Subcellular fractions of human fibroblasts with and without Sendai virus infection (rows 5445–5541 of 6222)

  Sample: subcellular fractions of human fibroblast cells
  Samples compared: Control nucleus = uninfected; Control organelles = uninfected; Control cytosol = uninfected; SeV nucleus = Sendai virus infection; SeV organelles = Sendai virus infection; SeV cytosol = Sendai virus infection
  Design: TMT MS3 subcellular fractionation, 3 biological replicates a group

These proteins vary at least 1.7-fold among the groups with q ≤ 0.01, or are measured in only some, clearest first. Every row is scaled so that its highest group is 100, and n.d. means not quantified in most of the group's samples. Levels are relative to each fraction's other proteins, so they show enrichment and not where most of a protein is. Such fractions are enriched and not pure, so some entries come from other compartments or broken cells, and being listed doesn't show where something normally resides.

LIM domain and actin-binding protein 1 (LIMA1): Control nucleus = 100, Control organelles = 83, Control cytosol = 50, SeV nucleus = 89, SeV organelles = 81, SeV cytosol = 54; Tripartite motif-containing protein 2 (TRIM2): Control nucleus = 38, Control organelles = 78, Control cytosol = 100, SeV nucleus = 40, SeV organelles = 68, SeV cytosol = 97; Cytosolic iron-sulfur assembly component 2A (CIAO2A): Control nucleus = 18, Control organelles = 23, Control cytosol = 100, SeV nucleus = 20, SeV organelles = 24, SeV cytosol = 96; ATPase PAAT (PAAT): Control nucleus = 50, Control organelles = 82, Control cytosol = 100, SeV nucleus = 50, SeV organelles = 92, SeV cytosol = 99; ARF GTPase-activating protein GIT1 (GIT1): Control nucleus = 41, Control organelles = 68, Control cytosol = 100, SeV nucleus = 41, SeV organelles = 70, SeV cytosol = 98; Sorting nexin-9 (SNX9): Control nucleus = 56, Control organelles = 100, Control cytosol = 68, SeV nucleus = 51, SeV organelles = 98, SeV cytosol = 71; Rho GTPase-activating protein 10 (ARHGAP10): Control nucleus = 69, Control organelles = 97, Control cytosol = 52, SeV nucleus = 71, SeV organelles = 100, SeV cytosol = 49; DDB1- and CUL4-associated factor 5 (DCAF5): Control nucleus = 84, Control organelles = 34, Control cytosol = 63, SeV nucleus = 100, SeV organelles = 31, SeV cytosol = 70; Serine/threonine-protein kinase Nek6 (NEK6): Control nucleus = 44, Control organelles = 71, Control cytosol = 93, SeV nucleus = 40, SeV organelles = 63, SeV cytosol = 100; Large ribosomal subunit protein P1 (RPLP1): Control nucleus = 49, Control organelles = 100, Control cytosol = 44, SeV nucleus = 46, SeV organelles = 91, SeV cytosol = 44; Protein kinase C and casein kinase substrate in neurons protein 2 (PACSIN2): Control nucleus = 54, Control organelles = 66, Control cytosol = 93, SeV nucleus = 54, SeV organelles = 64, SeV cytosol = 100; SRSF protein kinase 1 (SRPK1): Control nucleus = 46, Control organelles = 100, Control cytosol = 53, SeV nucleus = 46, SeV organelles = 93, SeV cytosol = 49; Genetic suppressor element 1 (GSE1): Control nucleus = 87, Control organelles = 39, Control cytosol = 31, SeV nucleus = 100, SeV organelles = 38, SeV cytosol = 33; Vacuolar protein sorting-associated protein 52 homolog (VPS52): Control nucleus = 45, Control organelles = 94, Control cytosol = 44, SeV nucleus = 46, SeV organelles = 100, SeV cytosol = 42; Protein THEM6 (THEM6): Control nucleus = 85, Control organelles = 95, Control cytosol = 30, SeV nucleus = 100, SeV organelles = 90, SeV cytosol = 36; Ephrin type-A receptor 5 (EPHA5): Control nucleus = 94, Control organelles = 100, Control cytosol = 27, SeV nucleus = 76, SeV organelles = 90, SeV cytosol = 30.
Mitochondrial fission 1 protein (FIS1): Control nucleus = 100, Control organelles = 76, Control cytosol = 42, SeV nucleus = 81, SeV organelles = 74, SeV cytosol = 40; Synaptogyrin-1 (SYNGR1): Control nucleus = 41, Control organelles = 98, Control cytosol = 57, SeV nucleus = 41, SeV organelles = 100, SeV cytosol = 60; Dedicator of cytokinesis protein 7 (DOCK7): Control nucleus = 54, Control organelles = 91, Control cytosol = 62, SeV nucleus = 53, SeV organelles = 100, SeV cytosol = 62; Nexilin (NEXN): Control nucleus = 100, Control organelles = 53, Control cytosol = 49, SeV nucleus = 93, SeV organelles = 63, SeV cytosol = 43; Receptor-type tyrosine-protein phosphatase S (PTPRS): Control nucleus = 70, Control organelles = 100, Control cytosol = 35, SeV nucleus = 54, SeV organelles = 79, SeV cytosol = 36; Quinone oxidoreductase (CRYZ): Control nucleus = 51, Control organelles = 64, Control cytosol = 100, SeV nucleus = 55, SeV organelles = 59, SeV cytosol = 98; Centrosomal protein of 41 kDa (CEP41): Control nucleus = 50, Control organelles = 74, Control cytosol = 100, SeV nucleus = 53, SeV organelles = 78, SeV cytosol = 90; DnaJ homolog subfamily C member 2 (DNAJC2): Control nucleus = 46, Control organelles = 100, Control cytosol = 69, SeV nucleus = 45, SeV organelles = 92, SeV cytosol = 65; Protein disulfide-isomerase A3 (PDIA3): Control nucleus = 90, Control organelles = 100, Control cytosol = 49, SeV nucleus = 87, SeV organelles = 95, SeV cytosol = 53; Nonsense-mediated mRNA decay factor SMG8 (SMG8): Control nucleus = 54, Control organelles = 100, Control cytosol = 98, SeV nucleus = 51, SeV organelles = 98, SeV cytosol = 100; rRNA methyltransferase 1, mitochondrial (MRM1): Control nucleus = 79, Control organelles = 100, Control cytosol = 41, SeV nucleus = 86, SeV organelles = 97, SeV cytosol = 49; Centrosomal protein of 55 kDa (CEP55): Control nucleus = 43, Control organelles = 100, Control cytosol = 53, SeV nucleus = 41, SeV organelles = 84, SeV cytosol = 51; Ubiquitin carboxyl-terminal hydrolase 8 (USP8): Control nucleus = 54, Control organelles = 96, Control cytosol = 99, SeV nucleus = 53, SeV organelles = 96, SeV cytosol = 100; Citron Rho-interacting kinase (CIT): Control nucleus = 95, Control organelles = 84, Control cytosol = 47, SeV nucleus = 100, SeV organelles = 82, SeV cytosol = 47; Titin (TTN): Control nucleus = 37, Control organelles = 43, Control cytosol = 100, SeV nucleus = 34, SeV organelles = 35, SeV cytosol = 94; Cilia- and flagella-associated protein 20 (CFAP20): Control nucleus = 100, Control organelles = 42, Control cytosol = 82, SeV nucleus = 98, SeV organelles = 43, SeV cytosol = 88.
Volume-regulated anion channel subunit LRRC8E (LRRC8E): Control nucleus = 72, Control organelles = 99, Control cytosol = 47, SeV nucleus = 74, SeV organelles = 100, SeV cytosol = 45; RNA-binding protein Musashi homolog 2 (MSI2): Control nucleus = 48, Control organelles = 100, Control cytosol = 42, SeV nucleus = 54, SeV organelles = 90, SeV cytosol = 42; Caveolae-associated protein 2 (CAVIN2): Control nucleus = 68, Control organelles = 92, Control cytosol = 45, SeV nucleus = 68, SeV organelles = 100, SeV cytosol = 50; Neurobeachin-like protein 1 (NBEAL1): Control nucleus = 48, Control organelles = 71, Control cytosol = 99, SeV nucleus = 44, SeV organelles = 70, SeV cytosol = 100; Zinc finger protein 316 (ZNF316): Control nucleus = 100, Control organelles = 19, Control cytosol = 30, SeV nucleus = 91, SeV organelles = 20, SeV cytosol = 26; Kelch-like protein 7 (KLHL7): Control nucleus = 94, Control organelles = 40, Control cytosol = 59, SeV nucleus = 100, SeV organelles = 42, SeV cytosol = 54; Palmitoyl-protein thioesterase ABHD10, mitochondrial (ABHD10): Control nucleus = 100, Control organelles = 88, Control cytosol = 42, SeV nucleus = 77, SeV organelles = 84, SeV cytosol = 38; ER membrane protein complex subunit 10 (EMC10): Control nucleus = 87, Control organelles = 86, Control cytosol = 33, SeV nucleus = 93, SeV organelles = 100, SeV cytosol = 33; Protein-lysine 6-oxidase (LOX): Control nucleus = 100, Control organelles = 74, Control cytosol = 39, SeV nucleus = 99, SeV organelles = 82, SeV cytosol = 45; Formylglycine-generating enzyme (SUMF1): Control nucleus = 100, Control organelles = 100, Control cytosol = 42, SeV nucleus = 100, SeV organelles = 94, SeV cytosol = 51; 12S rRNA N(4)-cytidine methyltransferase METTL15 (METTL15): Control nucleus = 73, Control organelles = 100, Control cytosol = 41, SeV nucleus = 70, SeV organelles = 93, SeV cytosol = 43; Retinoblastoma-like protein 1 (RBL1): Control nucleus = 91, Control organelles = 47, Control cytosol = 100, SeV nucleus = 97, SeV organelles = 49, SeV cytosol = 98; H(+)/Cl(-) exchange transporter 7 (CLCN7): Control nucleus = 50, Control organelles = 90, Control cytosol = 33, SeV nucleus = 45, SeV organelles = 100, SeV cytosol = 53; Intraflagellar transport protein 88 homolog (IFT88): Control nucleus = 39, Control organelles = 76, Control cytosol = 92, SeV nucleus = 45, SeV organelles = 75, SeV cytosol = 100; Histone-lysine N-methyltransferase SUV39H1 (SUV39H1): Control nucleus = 98, Control organelles = 39, Control cytosol = 40, SeV nucleus = 100, SeV organelles = 29, SeV cytosol = 47; Ubiquinol-cytochrome c reductase complex assembly factor 1 (UQCC1): Control nucleus = 75, Control organelles = 100, Control cytosol = 21, SeV nucleus = 67, SeV organelles = 83, SeV cytosol = 22.
ATP-dependent DNA/RNA helicase DHX36 (DHX36): Control nucleus = 71, Control organelles = 96, Control cytosol = 50, SeV nucleus = 68, SeV organelles = 100, SeV cytosol = 48; Lysine-specific demethylase 6A (KDM6A): Control nucleus = 90, Control organelles = 36, Control cytosol = 44, SeV nucleus = 100, SeV organelles = 38, SeV cytosol = 45; eIF5-mimic protein 1 (BZW2): Control nucleus = 45, Control organelles = 82, Control cytosol = 100, SeV nucleus = 47, SeV organelles = 85, SeV cytosol = 99; MAX gene-associated protein (MGA): Control nucleus = 100, Control organelles = 27, Control cytosol = 35, SeV nucleus = 88, SeV organelles = 25, SeV cytosol = 28; Translocator protein (TSPO): Control nucleus = 59, Control organelles = 94, Control cytosol = 22, SeV nucleus = 54, SeV organelles = 100, SeV cytosol = 22; Kinesin-like protein KIF18A (KIF18A): Control nucleus = 89, Control organelles = 41, Control cytosol = 49, SeV nucleus = 100, SeV organelles = 34, SeV cytosol = 42; La-related protein 4 (LARP4): Control nucleus = 49, Control organelles = 81, Control cytosol = 56, SeV nucleus = 53, SeV organelles = 100, SeV cytosol = 50; Intraflagellar transport protein 81 homolog (IFT81): Control nucleus = 50, Control organelles = 91, Control cytosol = 98, SeV nucleus = 50, SeV organelles = 89, SeV cytosol = 100; Nuclear exosome regulator NRDE2 (NRDE2): Control nucleus = 100, Control organelles = 49, Control cytosol = 51, SeV nucleus = 88, SeV organelles = 40, SeV cytosol = 50; Large ribosomal subunit protein mL41 (MRPL41): Control nucleus = 98, Control organelles = 91, Control cytosol = 32, SeV nucleus = 90, SeV organelles = 100, SeV cytosol = 44; Selenide, water dikinase 2 (SEPHS2): Control nucleus = 77, Control organelles = 38, Control cytosol = 100, SeV nucleus = 88, SeV organelles = 39, SeV cytosol = 90; tRNA (adenine(58)-N(1))-methyltransferase, mitochondrial (TRMT61B): Control nucleus = 69, Control organelles = 100, Control cytosol = 36, SeV nucleus = 68, SeV organelles = 85, SeV cytosol = 28; Mannan-binding lectin serine protease 1 (MASP1): Control nucleus = 70, Control organelles = 100, Control cytosol = 48, SeV nucleus = 68, SeV organelles = 84, SeV cytosol = 47; Pleckstrin homology domain-containing family A member 4 (PLEKHA4): Control nucleus = 49, Control organelles = 47, Control cytosol = 37, SeV nucleus = 88, SeV organelles = 100, SeV cytosol = 42; Cytochrome c oxidase assembly factor 3 homolog, mitochondrial (COA3): Control nucleus = 63, Control organelles = 100, Control cytosol = 36, SeV nucleus = 66, SeV organelles = 78, SeV cytosol = 29; HCLS1-associated protein X-1 (HAX1): Control nucleus = 96, Control organelles = 99, Control cytosol = 46, SeV nucleus = 91, SeV organelles = 100, SeV cytosol = 47.
Synaptojanin-1 (SYNJ1): Control nucleus = 45, Control organelles = 82, Control cytosol = 86, SeV nucleus = 44, SeV organelles = 73, SeV cytosol = 100; Trafficking protein particle complex subunit 14 (TRAPPC14): Control nucleus = 41, Control organelles = 94, Control cytosol = 69, SeV nucleus = 40, SeV organelles = 100, SeV cytosol = 71; La-related protein 4B (LARP4B): Control nucleus = 49, Control organelles = 100, Control cytosol = 55, SeV nucleus = 52, SeV organelles = 95, SeV cytosol = 45; E3 ubiquitin-protein ligase RNF185 (RNF185): Control nucleus = 55, Control organelles = 76, Control cytosol = 26, SeV nucleus = 74, SeV organelles = 100, SeV cytosol = 31; Decreased expression in renal and prostate cancer protein (DERPC): Control nucleus = 100, Control organelles = 61, Control cytosol = 24, SeV nucleus = 81, SeV organelles = 50, SeV cytosol = 24; Protein FAM133A (FAM133A): Control nucleus = 94, Control organelles = 49, Control cytosol = 38, SeV nucleus = 100, SeV organelles = 49, SeV cytosol = 32; Conserved oligomeric Golgi complex subunit 8 (COG8): Control nucleus = 37, Control organelles = 68, Control cytosol = 98, SeV nucleus = 48, SeV organelles = 69, SeV cytosol = 100; Ubiquitin-fold modifier-conjugating enzyme 1 (UFC1): Control nucleus = 47, Control organelles = 60, Control cytosol = 100, SeV nucleus = 46, SeV organelles = 64, SeV cytosol = 92; Ankyrin repeat and LEM domain-containing protein 2 (ANKLE2): Control nucleus = 84, Control organelles = 94, Control cytosol = 54, SeV nucleus = 86, SeV organelles = 100, SeV cytosol = 50; Terminal nucleotidyltransferase 4B (TENT4B): Control nucleus = 100, Control organelles = 32, Control cytosol = 43, SeV nucleus = 82, SeV organelles = 30, SeV cytosol = 32; Deoxyribonuclease-1-like 1 (DNASE1L1): Control nucleus = 62, Control organelles = 88, Control cytosol = 34, SeV nucleus = 58, SeV organelles = 100, SeV cytosol = 38; ADP-ribosylation factor 4 (ARF4): Control nucleus = 44, Control organelles = 98, Control cytosol = 83, SeV nucleus = 50, SeV organelles = 100, SeV cytosol = 91; Solute carrier family 23 member 2 (SLC23A2): Control nucleus = 59, Control organelles = 90, Control cytosol = 31, SeV nucleus = 59, SeV organelles = 100, SeV cytosol = 31; Galectin-3-binding protein (LGALS3BP): Control nucleus = 49, Control organelles = 94, Control cytosol = 31, SeV nucleus = 55, SeV organelles = 100, SeV cytosol = 38; F-box/WD repeat-containing protein 11 (FBXW11): Control nucleus = 43, Control organelles = 45, Control cytosol = 91, SeV nucleus = 44, SeV organelles = 52, SeV cytosol = 100; Eukaryotic initiation factor 4A-III (EIF4A3): Control nucleus = 92, Control organelles = 51, Control cytosol = 49, SeV nucleus = 100, SeV organelles = 52, SeV cytosol = 49.
tRNA-splicing endonuclease subunit Sen34 (TSEN34): Control nucleus = 90, Control organelles = 47, Control cytosol = 91, SeV nucleus = 89, SeV organelles = 41, SeV cytosol = 100; ATP-binding cassette sub-family F member 2 (ABCF2): Control nucleus = 43, Control organelles = 100, Control cytosol = 73, SeV nucleus = 44, SeV organelles = 84, SeV cytosol = 68; Breast cancer type 1 susceptibility protein (BRCA1): Control nucleus = 100, Control organelles = 35, Control cytosol = 46, SeV nucleus = 95, SeV organelles = 32, SeV cytosol = 51; Mitochondrial import inner membrane translocase subunit Tim22 (TIMM22): Control nucleus = 63, Control organelles = 100, Control cytosol = 36, SeV nucleus = 63, SeV organelles = 93, SeV cytosol = 37; DNA-directed RNA polymerase, mitochondrial (POLRMT): Control nucleus = 86, Control organelles = 100, Control cytosol = 40, SeV nucleus = 83, SeV organelles = 91, SeV cytosol = 43; Matrilin-2 (MATN2): Control nucleus = 56, Control organelles = 90, Control cytosol = 29, SeV nucleus = 47, SeV organelles = 100, SeV cytosol = 32; Ganglioside-induced differentiation-associated protein 1 (GDAP1): Control nucleus = 93, Control organelles = 92, Control cytosol = 33, SeV nucleus = 86, SeV organelles = 100, SeV cytosol = 31; Coiled-coil domain-containing protein 15 (CCDC15): Control nucleus = 32, Control organelles = 40, Control cytosol = 89, SeV nucleus = 38, SeV organelles = 39, SeV cytosol = 100; Putative coiled-coil-helix-coiled-coil-helix domain-containing protein CHCHD2P9, mitochondrial (CHCHD2P9): Control nucleus = 100, Control organelles = 99, Control cytosol = 45, SeV nucleus = 92, SeV organelles = 94, SeV cytosol = 48; eIF5-mimic protein 2 (BZW1): Control nucleus = 45, Control organelles = 80, Control cytosol = 100, SeV nucleus = 43, SeV organelles = 84, SeV cytosol = 98; Single-stranded DNA-binding protein 3 (SSBP3): Control nucleus = 100, Control organelles = 22, Control cytosol = 47, SeV nucleus = 86, SeV organelles = 23, SeV cytosol = 47; Low density lipoprotein receptor adapter protein 1 (LDLRAP1): Control nucleus = 47, Control organelles = 90, Control cytosol = 69, SeV nucleus = 45, SeV organelles = 100, SeV cytosol = 64; Phospholipase D2 (PLD2): Control nucleus = 61, Control organelles = 100, Control cytosol = 44, SeV nucleus = 64, SeV organelles = 94, SeV cytosol = 51; Codanin-1 (CDAN1): Control nucleus = 39, Control organelles = 42, Control cytosol = 100, SeV nucleus = 40, SeV organelles = 50, SeV cytosol = 97; BLOC-1-related complex subunit 7 (BORCS7): Control nucleus = 38, Control organelles = 70, Control cytosol = 94, SeV nucleus = 34, SeV organelles = 100, SeV cytosol = 69; Guanine nucleotide-binding protein G(I)/G(S)/G(O) subunit gamma-2 (GNG2): Control nucleus = 41, Control organelles = 100, Control cytosol = 26, SeV nucleus = 53, SeV organelles = 65, SeV cytosol = 26.
Activated CDC42 kinase 1 (TNK2): Control nucleus = 26, Control organelles = 35, Control cytosol = 100, SeV nucleus = 25, SeV organelles = 36, SeV cytosol = 79.